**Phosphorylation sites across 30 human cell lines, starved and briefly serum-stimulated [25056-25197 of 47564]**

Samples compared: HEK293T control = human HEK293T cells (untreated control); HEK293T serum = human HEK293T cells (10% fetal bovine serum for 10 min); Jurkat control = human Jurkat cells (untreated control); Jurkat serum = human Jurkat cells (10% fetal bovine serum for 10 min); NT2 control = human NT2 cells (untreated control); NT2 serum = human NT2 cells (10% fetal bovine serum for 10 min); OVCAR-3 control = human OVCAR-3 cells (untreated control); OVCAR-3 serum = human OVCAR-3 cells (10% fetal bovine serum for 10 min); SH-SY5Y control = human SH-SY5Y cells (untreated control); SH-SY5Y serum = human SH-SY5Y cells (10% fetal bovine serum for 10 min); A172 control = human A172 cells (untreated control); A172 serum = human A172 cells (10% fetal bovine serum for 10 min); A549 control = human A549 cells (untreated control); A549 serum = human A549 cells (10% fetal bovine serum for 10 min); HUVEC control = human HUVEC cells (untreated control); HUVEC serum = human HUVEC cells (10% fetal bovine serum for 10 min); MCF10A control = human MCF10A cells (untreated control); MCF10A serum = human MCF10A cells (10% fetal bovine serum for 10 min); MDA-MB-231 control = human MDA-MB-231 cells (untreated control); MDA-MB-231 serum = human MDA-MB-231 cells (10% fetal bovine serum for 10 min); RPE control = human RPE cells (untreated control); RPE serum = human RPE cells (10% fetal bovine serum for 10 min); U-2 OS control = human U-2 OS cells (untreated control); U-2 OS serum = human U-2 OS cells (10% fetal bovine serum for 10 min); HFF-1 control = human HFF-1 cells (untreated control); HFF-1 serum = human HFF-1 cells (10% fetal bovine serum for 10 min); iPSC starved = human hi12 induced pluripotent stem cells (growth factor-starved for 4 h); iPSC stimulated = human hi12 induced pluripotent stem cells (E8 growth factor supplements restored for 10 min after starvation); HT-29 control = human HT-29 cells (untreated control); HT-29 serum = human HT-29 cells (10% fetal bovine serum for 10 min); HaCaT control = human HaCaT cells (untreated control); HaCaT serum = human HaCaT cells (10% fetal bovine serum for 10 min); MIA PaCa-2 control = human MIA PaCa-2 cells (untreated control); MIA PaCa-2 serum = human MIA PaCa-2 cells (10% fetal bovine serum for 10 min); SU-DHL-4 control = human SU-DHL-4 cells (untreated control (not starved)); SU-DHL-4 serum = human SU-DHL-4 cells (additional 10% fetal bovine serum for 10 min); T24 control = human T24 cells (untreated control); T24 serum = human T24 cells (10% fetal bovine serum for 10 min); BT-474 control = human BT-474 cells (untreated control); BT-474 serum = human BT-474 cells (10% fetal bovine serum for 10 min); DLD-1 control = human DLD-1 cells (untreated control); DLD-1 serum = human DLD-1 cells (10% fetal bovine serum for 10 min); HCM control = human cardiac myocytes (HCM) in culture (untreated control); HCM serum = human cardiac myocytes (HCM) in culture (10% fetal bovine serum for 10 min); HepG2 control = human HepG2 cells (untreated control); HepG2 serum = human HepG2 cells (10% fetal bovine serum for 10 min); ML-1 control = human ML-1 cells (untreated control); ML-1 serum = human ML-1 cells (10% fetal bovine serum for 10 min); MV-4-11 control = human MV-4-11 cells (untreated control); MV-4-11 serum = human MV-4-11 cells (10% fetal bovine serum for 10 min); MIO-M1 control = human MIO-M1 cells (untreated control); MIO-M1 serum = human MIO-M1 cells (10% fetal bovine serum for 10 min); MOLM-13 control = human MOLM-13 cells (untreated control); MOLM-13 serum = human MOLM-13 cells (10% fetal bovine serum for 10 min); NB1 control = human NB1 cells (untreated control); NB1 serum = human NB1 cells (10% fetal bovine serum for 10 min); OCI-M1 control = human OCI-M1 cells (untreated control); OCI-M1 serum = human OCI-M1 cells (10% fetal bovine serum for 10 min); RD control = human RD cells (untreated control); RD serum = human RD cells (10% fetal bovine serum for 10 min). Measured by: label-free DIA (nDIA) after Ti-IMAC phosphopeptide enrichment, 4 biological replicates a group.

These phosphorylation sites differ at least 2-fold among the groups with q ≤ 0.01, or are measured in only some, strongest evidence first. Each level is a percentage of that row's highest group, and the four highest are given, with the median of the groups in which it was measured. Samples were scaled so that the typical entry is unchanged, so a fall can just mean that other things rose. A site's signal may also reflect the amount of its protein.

Mitogen-activated protein kinase kinase kinase kinase 4 (MAP4K4 S9) [O95819]: RD serum (100), HepG2 control (89), RD control (89), HepG2 serum (82), median of 30 (21); Phosphatidate phosphatase LPIN1 (LPIN1 S252) [Q14693]: MCF10A control (100), MIA PaCa-2 control (83), MIA PaCa-2 serum (73), MCF10A serum (63), median of 20 (24); Cyclic AMP-dependent transcription factor ATF-7 (ATF7 S413) [P17544]: SU-DHL-4 control (100), SU-DHL-4 serum (89), HEK293T control (45), NT2 control (43), median of 60 (20); Heterogeneous nuclear ribonucleoprotein K (HNRNPK T440) [P61978]: HUVEC serum (100), MIA PaCa-2 serum (86), HUVEC control (84), MIA PaCa-2 control (64), median of 26 (24); Polyamine-transporting ATPase 13A3 (ATP13A3 S130) [Q9H7F0]: MCF10A serum (100), MCF10A control (83), iPSC stimulated (29), A172 serum (22), median of 24 (7); Ubiquitin carboxyl-terminal hydrolase 43 (USP43 T1109) [Q70EL4]: OVCAR-3 control (100), OVCAR-3 serum (68), MCF10A serum (20), MCF10A control (20), median of 16 (5); Valine--tRNA ligase (VARS1 S570) [P26640]: HFF-1 control (100), HFF-1 serum (76), HepG2 serum (22), RPE serum (12), median of 12 (7); Nuclear pore complex protein Nup214 (NUP214 S201) [P35658]: HepG2 serum (100), HepG2 control (75), MIO-M1 serum (72), MIO-M1 control (62), median of 32 (18); Chromosome alignment-maintaining phosphoprotein 1 (CHAMP1 S353) [Q96JM3]: iPSC starved (100), A549 serum (55), RD serum (43), T24 control (40), median of 36 (8); Sorting nexin-11 (SNX11 S194) [Q9Y5W9]: SU-DHL-4 control (100), SU-DHL-4 serum (92), SH-SY5Y control (77), HaCaT control (77), median of 18 (37); SMC5-SMC6 complex localization factor protein 2 (SLF2 S176) [Q8IX21]: HCM serum (100), MDA-MB-231 serum (94), HFF-1 serum (37), HaCaT serum (34), median of 22 (15); Cysteine and glycine-rich protein 3 (CSRP3 S95) [P50461]: RD control (100), RD serum (83), U-2 OS control (41), U-2 OS serum (11), median of 10 (3); TATA-binding protein-associated factor 172 (BTAF1 S261) [O14981]: MV-4-11 control (100), MV-4-11 serum (71), BT-474 serum (56), HEK293T serum (55), median of 34 (25).
Protein FAM161A (FAM161A S582) [Q3B820]: HCM control (100), HCM serum (83), NB1 control (70), NB1 serum (46), median of 24 (19); Eukaryotic translation initiation factor 2A (EIF2A Y112) [Q9BY44]: NT2 serum (100), MOLM-13 serum (71), MOLM-13 control (64), HUVEC serum (11), median of 18 (5); Zinc finger CCCH domain-containing protein 13 (ZC3H13 S986) [Q5T200]: SU-DHL-4 serum (100), SU-DHL-4 control (99), HepG2 control (82), HepG2 serum (82), median of 60 (43); Ribosome biogenesis protein BMS1 homolog (BMS1 S396) [Q14692]: U-2 OS serum (100), DLD-1 serum (71), HepG2 serum (61), A549 serum (46), median of 14 (8); Mucosa-associated lymphoid tissue lymphoma translocation protein 1 (MALT1 S2) [Q9UDY8]: HFF-1 serum (100), HFF-1 control (85), MCF10A serum (65), MCF10A control (63), median of 16 (29); Bromodomain adjacent to zinc finger domain protein 1A (BAZ1A S1363) [Q9NRL2]: HEK293T control (100), HEK293T serum (84), SH-SY5Y control (76), MOLM-13 serum (66), median of 40 (15); Semaphorin-6A (SEMA6A S808) [Q9H2E6]: NT2 serum (100), iPSC stimulated (75), NT2 control (39), iPSC starved (37), median of 6 (37); Protein ECT2 (ECT2 S40) [Q9H8V3]: DLD-1 serum (100), DLD-1 control (68), Jurkat serum (47), MOLM-13 serum (27), median of 6 (27); La-related protein 1 (LARP1 S851) [Q6PKG0]: MOLM-13 control (100), MOLM-13 serum (99), OCI-M1 control (26), OCI-M1 serum (19), median of 6 (19); T-complex protein 1 subunit theta (CCT8 S380) [P50990]: NT2 serum (100), Jurkat serum (94), NT2 control (73), MOLM-13 control (57), median of 40 (20); CLK4-associating serine/arginine rich protein (CLASRP S547) [Q8N2M8]: SU-DHL-4 control (100), SU-DHL-4 serum (86), MIA PaCa-2 control (64), HaCaT control (64), median of 60 (41); Ankyrin repeat domain-containing protein 17 (ANKRD17 S2373) [O75179]: DLD-1 control (100), NB1 control (47), DLD-1 serum (46), MIO-M1 control (42), median of 18 (28); Serine/threonine-protein kinase SMG1 (SMG1 S3632) [Q96Q15]: MCF10A control (100), MCF10A serum (44), ML-1 control (41), ML-1 serum (22), median of 10 (3).
Gap junction alpha-1 protein (GJA1 S279) [P17302]: HCM control (100), HUVEC control (65), HUVEC serum (43), iPSC stimulated (12), median of 10 (9); Nuclear mitotic apparatus protein 1 (NUMA1 S1862) [Q14980]: OCI-M1 serum (100), OCI-M1 control (98), T24 control (86), HaCaT serum (83), median of 60 (37); Tubulin beta-2B chain (TUBB2B T55) [Q9BVA1]: NB1 serum (100), NB1 control (92), SH-SY5Y serum (81), SH-SY5Y control (80), median of 10 (33); Cell surface hyaluronidase CEMIP2 (CEMIP2 S10) [Q9UHN6]: A549 control (100), U-2 OS control (96), A549 serum (90), HUVEC control (79), median of 18 (18); Glyceraldehyde-3-phosphate dehydrogenase (GAPDH S83) [P04406]: MCF10A control (100), MIA PaCa-2 serum (89), MCF10A serum (82), NT2 control (80), median of 60 (35); Protein SLX4IP (SLX4IP S130) [Q5VYV7]: SH-SY5Y serum (100), U-2 OS serum (95), NT2 serum (56), U-2 OS control (55), median of 20 (21); tRNA (guanine(37)-N(1))-methyltransferase (TRMT5 T494) [Q32P41]: HaCaT serum (100), MIA PaCa-2 serum (61), HaCaT control (58), MIA PaCa-2 control (53), median of 18 (11); Perilipin-3 (PLIN3 S2) [O60664]: A172 control (100), HFF-1 serum (87), HFF-1 control (78), A172 serum (72), median of 18 (13); Small ribosomal subunit protein uS2 (RPSA T104) [P08865]: MOLM-13 serum (100), MOLM-13 control (96), DLD-1 control (33), MV-4-11 serum (30), median of 28 (7); Disks large-associated protein 4 (DLGAP4 T648) [Q9Y2H0]: A172 control (100), MIO-M1 serum (96), HCM serum (71), RD control (68), median of 14 (34); Cell division cycle 7-related protein kinase (CDC7 S239) [O00311]: SU-DHL-4 control (100), SH-SY5Y control (68), SH-SY5Y serum (58), iPSC stimulated (56), median of 18 (16); Disabled homolog 2-interacting protein (DAB2IP S950) [Q5VWQ8]: HepG2 serum (100), ML-1 serum (52), ML-1 control (38), HFF-1 control (36), median of 12 (26); Erbin (ERBIN S948) [Q96RT1]: HFF-1 serum (100), ML-1 serum (43), HFF-1 control (42), MIO-M1 serum (41), median of 18 (15).
Acetyl-CoA carboxylase 1 (ACACA S80) [Q13085]: MCF10A serum (100), A172 serum (94), HT-29 serum (94), MCF10A control (91), median of 60 (37); cGMP-inhibited 3',5'-cyclic phosphodiesterase 3B (PDE3B S296) [Q13370]: MV-4-11 serum (100), MV-4-11 control (89), MOLM-13 control (39), NB1 control (15), median of 10 (12); Microtubule cross-linking factor 2 (MTCL2 S1164) [O94964]: MDA-MB-231 serum (100), MDA-MB-231 control (94), MIO-M1 control (89), A172 control (78), median of 42 (18); BUD13 homolog (BUD13 S354) [Q9BRD0]: HaCaT control (100), HT-29 control (93), Jurkat control (76), HT-29 serum (74), median of 20 (31); Speckle targeted PIP5K1A-regulated poly(A) polymerase (TUT1 S6) [Q9H6E5]: U-2 OS serum (100), OCI-M1 control (90), SH-SY5Y serum (86), SH-SY5Y control (86), median of 46 (40); FK506-binding protein 15 (FKBP15 S956) [Q5T1M5]: HFF-1 control (100), HFF-1 serum (79), MCF10A control (68), RPE serum (61), median of 60 (24); Ras GTPase-activating protein 3 (RASA3 S77) [Q14644]: HUVEC serum (100), HUVEC control (86), MOLM-13 serum (34), MOLM-13 control (28), median of 16 (5); Clathrin heavy chain 1 (CLTC Y1477) [Q00610]: MOLM-13 serum (100), MV-4-11 serum (94), MOLM-13 control (77), MV-4-11 control (67), median of 12 (25); Myotubularin-related protein 5 (SBF1 S969) [O95248]: HFF-1 control (100), HUVEC control (100), HFF-1 serum (81), HUVEC serum (81), median of 20 (29); Histone acetyltransferase KAT6A (KAT6A S1861) [Q92794]: SH-SY5Y control (100), SH-SY5Y serum (99), MCF10A control (92), MCF10A serum (89), median of 58 (24); Rho family-interacting cell polarization regulator 2 (RIPOR2 Y343) [Q9Y4F9]: SU-DHL-4 control (100), SU-DHL-4 serum (60), NT2 control (9), iPSC stimulated (7), median of 10 (4); Carbonyl reductase [NADPH] 3 (CBR3 S69) [O75828]: MOLM-13 serum (100), MOLM-13 control (95), OCI-M1 serum (46), OCI-M1 control (40), median of 6 (40); Chromodomain-helicase-DNA-binding protein 8 (CHD8 S1995) [Q9HCK8]: HepG2 serum (100), HepG2 control (96), NT2 control (92), ML-1 control (84), median of 60 (58).
E3 ubiquitin-protein ligase UHRF1 (UHRF1 T68) [Q96T88]: RD control (100), RD serum (93), MV-4-11 serum (89), MV-4-11 control (79), median of 30 (13); Gem-associated protein 8 (GEMIN8 S185) [Q9NWZ8]: T24 serum (100), T24 control (79), MIA PaCa-2 control (77), SH-SY5Y control (75), median of 18 (22); Transmembrane protein C16orf54 (C16orf54 S184) [Q6UWD8]: MOLM-13 control (100), MOLM-13 serum (93), MV-4-11 serum (80), MV-4-11 control (76), median of 10 (16); Cohesin subunit SA-1 (STAG1 S1062) [Q8WVM7]: HFF-1 control (100), HepG2 serum (70), A172 control (68), HepG2 control (62), median of 56 (29); Zinc finger and SCAN domain-containing protein 5A (ZSCAN5A S245) [Q9BUG6]: MOLM-13 control (100), MV-4-11 serum (89), MV-4-11 control (85), MOLM-13 serum (78), median of 24 (16); Gremlin-1 (GREM1 S44) [O60565]: HFF-1 control (100), HFF-1 serum (45), RPE control (13), RPE serum (7), median of 6 (7); Deubiquitinase MYSM1 (MYSM1 S340) [Q5VVJ2]: NT2 control (100), NT2 serum (94), HEK293T control (89), iPSC stimulated (88), median of 60 (42); E3 ubiquitin-protein ligase UBR4 (UBR4 S178) [Q5T4S7]: HepG2 control (100), HepG2 serum (97), HFF-1 control (91), NB1 control (91), median of 60 (52); Histone-lysine N-methyltransferase 2D (KMT2D T2240) [O14686]: HT-29 serum (100), MV-4-11 control (98), MV-4-11 serum (96), SU-DHL-4 control (89), median of 58 (51); Exportin-4 (XPO4 S521) [Q9C0E2]: SU-DHL-4 control (100), SU-DHL-4 serum (94), MOLM-13 control (89), MOLM-13 serum (88), median of 60 (39); Protein bassoon (BSN S248) [Q9UPA5]: NB1 control (100), NB1 serum (85), SH-SY5Y control (31), SH-SY5Y serum (28), median of 8 (4); Ubiquitin carboxyl-terminal hydrolase 11 (USP11 S733) [P51784]: U-2 OS serum (100), NT2 serum (53), U-2 OS control (48), SU-DHL-4 serum (44), median of 10 (30); Tandem C2 domains nuclear protein (TC2N S137) [Q8N9U0]: BT-474 serum (100), BT-474 control (92), iPSC stimulated (44), MCF10A serum (25), median of 10 (16).
Zinc finger protein Rlf (RLF S1628) [Q13129]: SU-DHL-4 serum (100), MV-4-11 control (98), MOLM-13 control (98), SU-DHL-4 control (92), median of 58 (31); N(6)-adenosine-methyltransferase catalytic subunit METTL3 (METTL3 S50) [Q86U44]: HFF-1 control (100), HepG2 serum (95), HepG2 control (89), HUVEC control (84), median of 60 (44); Phospholipid transfer protein C2CD2L (C2CD2L T417) [O14523]: BT-474 serum (100), HepG2 serum (97), HepG2 control (93), NB1 control (90), median of 30 (26); Kinesin light chain 1 (KLC1 S521) [Q07866]: HUVEC control (100), HFF-1 control (99), HFF-1 serum (82), HUVEC serum (80), median of 60 (42); Liprin-alpha-1 (PPFIA1 S242) [Q13136]: OVCAR-3 serum (100), T24 serum (96), HaCaT control (81), OVCAR-3 control (68), median of 22 (15); Tight junction protein ZO-3 (TJP3 S203) [O95049]: HaCaT control (100), HaCaT serum (98), HT-29 control (54), OVCAR-3 control (54), median of 12 (11); Exophilin-5 (EXPH5 S1238) [Q8NEV8]: HT-29 control (100), HaCaT serum (98), HT-29 serum (91), BT-474 control (65), median of 8 (55); Protein FAM53B (FAM53B S167) [Q14153]: OCI-M1 control (100), OCI-M1 serum (98), MCF10A control (94), HEK293T control (82), median of 60 (32); Transmembrane protein 115 (TMEM115 S320) [Q12893]: OVCAR-3 serum (100), U-2 OS serum (66), OVCAR-3 control (64), T24 serum (63), median of 30 (13); Choline-phosphate cytidylyltransferase B (PCYT1B S329) [Q9Y5K3]: iPSC starved (100), iPSC stimulated (66), OCI-M1 serum (38), OCI-M1 control (30), median of 8 (21); Dynein axonemal heavy chain 8 (DNAH8 S343) [Q96JB1]: T24 serum (100), NT2 control (84), T24 control (51), HT-29 serum (47), median of 12 (24); Ubiquitin carboxyl-terminal hydrolase 42 (USP42 S919) [Q9H9J4]: U-2 OS serum (100), U-2 OS control (85), Jurkat serum (34), NT2 serum (28), median of 18 (13); Dixin (DIXDC1 Y205) [Q155Q3]: RPE control (100), OVCAR-3 control (84), HepG2 serum (80), RPE serum (66), median of 26 (24).
Ras-related protein Rab-1B (RAB1B S179) [Q9H0U4]: HCM serum (100), BT-474 serum (100), HUVEC serum (97), HUVEC control (86), median of 60 (39); Ankyrin repeat and SAM domain-containing protein 1A (ANKS1A S661) [Q92625]: iPSC stimulated (100), OVCAR-3 serum (74), RD serum (66), Jurkat serum (53), median of 12 (48); Sterol regulatory element-binding protein 2 (SREBF2 S252) [Q12772]: Jurkat control (100), Jurkat serum (49), NB1 serum (28), HCM control (21), median of 16 (10); Tripartite motif-containing protein 67 (TRIM67 T38) [Q6ZTA4]: NB1 serum (100), NB1 control (97), OVCAR-3 serum (2), OVCAR-3 control (<1); Protein Shroom3 (SHROOM3 T1099) [Q8TF72]: MCF10A serum (100), iPSC starved (99), BT-474 serum (73), BT-474 control (29), median of 6 (29); FMR1-interacting protein NUFIP2 (NUFIP2 S572) [Q7Z417]: A172 serum (100), A172 control (95), iPSC starved (74), A549 serum (70), median of 60 (36); Zinc finger protein 638 (ZNF638 S624) [Q14966]: iPSC starved (100), HEK293T serum (95), U-2 OS control (80), MOLM-13 serum (70), median of 28 (39); Endonuclease/exonuclease/phosphatase family domain-containing protein 1 (EEPD1 S106) [Q7L9B9]: SU-DHL-4 control (100), SU-DHL-4 serum (95), HT-29 control (13), HT-29 serum (13), median of 14 (3); [F-actin]-monooxygenase MICAL2 (MICAL2 S1235) [O94851]: OVCAR-3 serum (100), OVCAR-3 control (83), HaCaT serum (54), HaCaT control (50), median of 18 (21); Zinc fingers and homeoboxes protein 3 (ZHX3 T612) [Q9H4I2]: MIO-M1 control (100), Jurkat control (86), NB1 control (84), OCI-M1 serum (58), median of 44 (15); Kin of IRRE-like protein 1 (KIRREL1 Y724) [Q96J84]: MCF10A control (100), MIA PaCa-2 serum (76), MIA PaCa-2 control (75), MCF10A serum (59), median of 10 (32); Nuclear receptor corepressor 1 (NCOR1 S1592) [O75376]: HFF-1 serum (100), MV-4-11 serum (92), MV-4-11 control (91), MCF10A serum (89), median of 54 (52); FHF complex subunit HOOK-interacting protein 1B (FHIP1B S586) [Q8N612]: DLD-1 control (100), DLD-1 serum (99), MDA-MB-231 serum (35), HEK293T serum (33), median of 16 (14).
Histone-lysine N-methyltransferase KMT5B (KMT5B S532) [Q4FZB7]: OCI-M1 control (100), BT-474 serum (78), OCI-M1 serum (77), BT-474 control (48), median of 10 (10); ATPase family AAA domain-containing protein 5 (ATAD5 S653) [Q96QE3]: iPSC stimulated (100), Jurkat serum (85), iPSC starved (83), MOLM-13 serum (80), median of 36 (44); Histone-lysine N-methyltransferase 2B (KMT2B T2083) [Q9UMN6]: HT-29 serum (100), MV-4-11 serum (100), HT-29 control (100), MV-4-11 control (97), median of 60 (60); Phospholipid transfer protein C2CD2L (C2CD2L S502) [O14523]: HUVEC serum (100), HUVEC control (91), T24 serum (23), DLD-1 serum (23), median of 30 (8); tRNA (guanine(27)-N(2))-dimethyltransferase (TRMT1L S66) [Q7Z2T5]: HepG2 control (100), HepG2 serum (100), MCF10A control (98), RD serum (94), median of 60 (44); G-protein coupled receptor 68 (GPR68 T350) [Q15743]: HFF-1 serum (100), RPE serum (37), RPE control (10), HFF-1 control (2), median of 6 (2); DNA mismatch repair protein Msh3 (MSH3 S8) [P20585]: OCI-M1 control (100), OCI-M1 serum (78), MOLM-13 control (24), T24 control (16), median of 14 (8); Tyrosine-protein phosphatase non-receptor type 12 (PTPN12 S689) [Q05209]: MDA-MB-231 serum (100), T24 serum (77), MDA-MB-231 control (72), MIA PaCa-2 serum (59), median of 28 (21); Unconventional myosin-Ie (MYO1E S1002) [Q12965]: A549 serum (100), A549 control (92), MCF10A serum (68), MIO-M1 control (3), median of 6 (3); Serine/threonine-protein kinase tousled-like 1 (TLK1 S77) [Q9UKI8]: Jurkat control (100), Jurkat serum (94), MV-4-11 serum (92), MV-4-11 control (79), median of 24 (34); Mitogen-activated protein kinase kinase kinase 11 (MAP3K11 S493) [Q16584]: HUVEC control (100), HUVEC serum (91), BT-474 serum (10), OVCAR-3 serum (7), median of 12 (4); LIM and cysteine-rich domains protein 1 (LMCD1 S42) [Q9NZU5]: OVCAR-3 serum (100), OVCAR-3 control (92), U-2 OS control (13), U-2 OS serum (11), median of 8 (8); Chromobox protein homolog 6 (CBX6 S15) [O95503]: RPE serum (100), ML-1 serum (55), HCM control (52), HCM serum (47), median of 24 (19).
Centriole and centriolar satellite protein OFD1 (OFD1 S171) [O75665]: MOLM-13 serum (100), MOLM-13 control (96), SU-DHL-4 control (86), SU-DHL-4 serum (79), median of 36 (27); Actin-related protein 8 (ACTR8 S132) [Q9H981]: OCI-M1 serum (100), NT2 control (99), NT2 serum (99), OCI-M1 control (96), median of 60 (49); TATA element modulatory factor (TMF1 S214) [P82094]: Jurkat serum (100), OVCAR-3 control (77), T24 control (72), OCI-M1 control (43), median of 16 (26); Serine/threonine-protein kinase MARK2 (MARK2 S456) [Q7KZI7]: HT-29 serum (100), HFF-1 control (98), BT-474 serum (98), BT-474 control (94), median of 60 (42); Zinc finger and SCAN domain-containing protein 26 (ZSCAN26 S216) [Q16670]: U-2 OS serum (100), U-2 OS control (87), MV-4-11 serum (38), MV-4-11 control (37), median of 22 (8); cAMP-regulated phosphoprotein 19 (ARPP19 S2) [P56211]: SU-DHL-4 control (100), SU-DHL-4 serum (88), HaCaT serum (72), HT-29 control (63), median of 22 (26); Bromodomain adjacent to zinc finger domain protein 1A (BAZ1A S286) [Q9NRL2]: OCI-M1 control (100), OCI-M1 serum (82), MOLM-13 serum (40), MOLM-13 control (29), median of 28 (9); Protein bassoon (BSN S244) [Q9UPA5]: NB1 control (100), NB1 serum (85), SH-SY5Y control (31), SH-SY5Y serum (28), median of 8 (4); Ubiquitin-ribosomal protein eS31 fusion protein (RPS27A T14) [P62979]: MOLM-13 serum (100), MOLM-13 control (81), ML-1 serum (48), OCI-M1 serum (47), median of 16 (15); Rho-related BTB domain-containing protein 3 (RHOBTB3 S215) [O94955]: HFF-1 serum (100), SH-SY5Y serum (9), HCM serum (8), HCM control (5), median of 16 (2); Spectrin beta chain, non-erythrocytic 1 (SPTBN1 S1237) [Q01082]: HUVEC control (100), HUVEC serum (65), MCF10A control (45), A172 control (37), median of 24 (14); Dual E2 ubiquitin-conjugating enzyme/E3 ubiquitin-protein ligase BIRC6 (BIRC6 S2313) [Q9NR09]: MOLM-13 serum (100), MOLM-13 control (84), DLD-1 serum (55), DLD-1 control (52), median of 42 (21); Kinesin-like protein KIF13B (KIF13B S732) [Q9NQT8]: MCF10A control (100), MCF10A serum (78), MOLM-13 serum (32), HepG2 serum (29), median of 10 (26).
Regulating synaptic membrane exocytosis protein 4 (RIMS4 T46) [Q9H426]: NB1 control (100), iPSC starved (89), NT2 control (50), NB1 serum (19), median of 10 (8); Serine/threonine-protein kinase SIK3 (SIK3 S731) [Q9Y2K2]: HFF-1 serum (100), HFF-1 control (92), HCM serum (71), OCI-M1 serum (46), median of 42 (19); CKLF-like MARVEL transmembrane domain-containing protein 6 (CMTM6 S8) [Q9NX76]: OVCAR-3 control (100), MCF10A serum (92), MDA-MB-231 serum (87), OVCAR-3 serum (69), median of 8 (61); Protocadherin-18 (PCDH18 T768) [Q9HCL0]: HFF-1 serum (100), HFF-1 control (99), MIO-M1 control (97), MIO-M1 serum (65), median of 16 (3); cGMP-inhibited 3',5'-cyclic phosphodiesterase 3A (PDE3A S570) [Q14432]: ML-1 serum (100), HCM serum (40), HCM control (32), ML-1 control (25), median of 6 (25); Cyclin-dependent kinase 11B (CDK11B S752) [P21127]: HFF-1 control (100), NT2 control (85), MIA PaCa-2 serum (84), NT2 serum (83), median of 60 (51); Polyadenylate-binding protein 1 (PABPC1 S51) [P11940]: MOLM-13 serum (100), MOLM-13 control (82), OCI-M1 serum (73), OCI-M1 control (69), median of 12 (32); Ankyrin-2 (ANK2 S2172) [Q01484]: NB1 serum (100), NB1 control (61), OVCAR-3 serum (8), OVCAR-3 control (<1); Presequence protease, mitochondrial (PITRM1 S530) [Q5JRX3]: MIA PaCa-2 serum (100), MIA PaCa-2 control (97), T24 serum (11), T24 control (10), median of 8 (5); Protocadherin gamma-C3 (PCDHGC3 S769) [Q9UN70]: MIO-M1 control (100), RPE control (97), ML-1 control (92), RD serum (75), median of 16 (25); Xin actin-binding repeat-containing protein 1 (XIRP1 S208) [Q702N8]: MIO-M1 serum (100), RD control (44), RD serum (33), U-2 OS serum (20), median of 10 (8); Uncharacterized membrane protein C3orf80 (C3orf80 S187) [F5H4A9]: NB1 control (100), A549 serum (86), MOLM-13 control (80), NB1 serum (78), median of 12 (49); Protein lyl-1 (LYL1 S36) [P12980]: OCI-M1 control (100), OCI-M1 serum (93), MV-4-11 serum (78), MV-4-11 control (74), median of 10 (26).
Adhesion G protein-coupled receptor L1 (ADGRL1 Y1451) [O94910]: MIA PaCa-2 serum (100), MIA PaCa-2 control (30), Jurkat control (30), RD control (24), median of 26 (11); AF4/FMR2 family member 4 (AFF4 Y668) [Q9UHB7]: A549 serum (100), HaCaT control (88), HUVEC serum (67), NT2 serum (63), median of 20 (26); S-formylglutathione hydrolase (ESD S197) [P10768]: HFF-1 control (100), HCM control (100), HFF-1 serum (96), Jurkat control (70), median of 30 (19); Nuclear receptor coactivator 7 (NCOA7 S596) [Q8NI08]: RPE serum (100), RPE control (95), NB1 serum (94), NB1 control (74), median of 22 (43); Kinesin-like protein KIF14 (KIF14 S1431) [Q15058]: HCM serum (100), HCM control (95), NB1 control (38), NB1 serum (31), median of 8 (18); Receptor-type tyrosine-protein phosphatase U (PTPRU S848) [Q92729]: HEK293T control (100), NT2 control (70), HEK293T serum (52), MCF10A control (38), median of 14 (18); Ran-binding protein 3 (RANBP3 T75) [Q9H6Z4]: NB1 control (100), MV-4-11 control (85), NB1 serum (72), MV-4-11 serum (69), median of 26 (23); Rap1 GTPase-GDP dissociation stimulator 1 (RAP1GDS1 S597) [P52306]: HCM serum (100), HFF-1 control (84), HFF-1 serum (77), HCM control (62), median of 24 (9); Arf-GAP with Rho-GAP domain, ANK repeat and PH domain-containing protein 1 (ARAP1 S630) [Q96P48]: OCI-M1 serum (100), MDA-MB-231 serum (85), OCI-M1 control (60), HepG2 control (26), median of 36 (7); T-complex protein 11-like protein 1 (TCP11L1 S56) [Q9NUJ3]: U-2 OS serum (100), U-2 OS control (99), OVCAR-3 serum (55), SU-DHL-4 serum (51), median of 32 (19); Dual specificity testis-specific protein kinase 2 (TESK2 S460) [Q96S53]: NT2 serum (100), OCI-M1 serum (78), MOLM-13 control (67), OCI-M1 control (56), median of 24 (34); Brefeldin A-inhibited guanine nucleotide-exchange protein 3 (ARFGEF3 S1978) [Q5TH69]: RD control (100), RD serum (96), BT-474 control (62), BT-474 serum (62), median of 8 (3).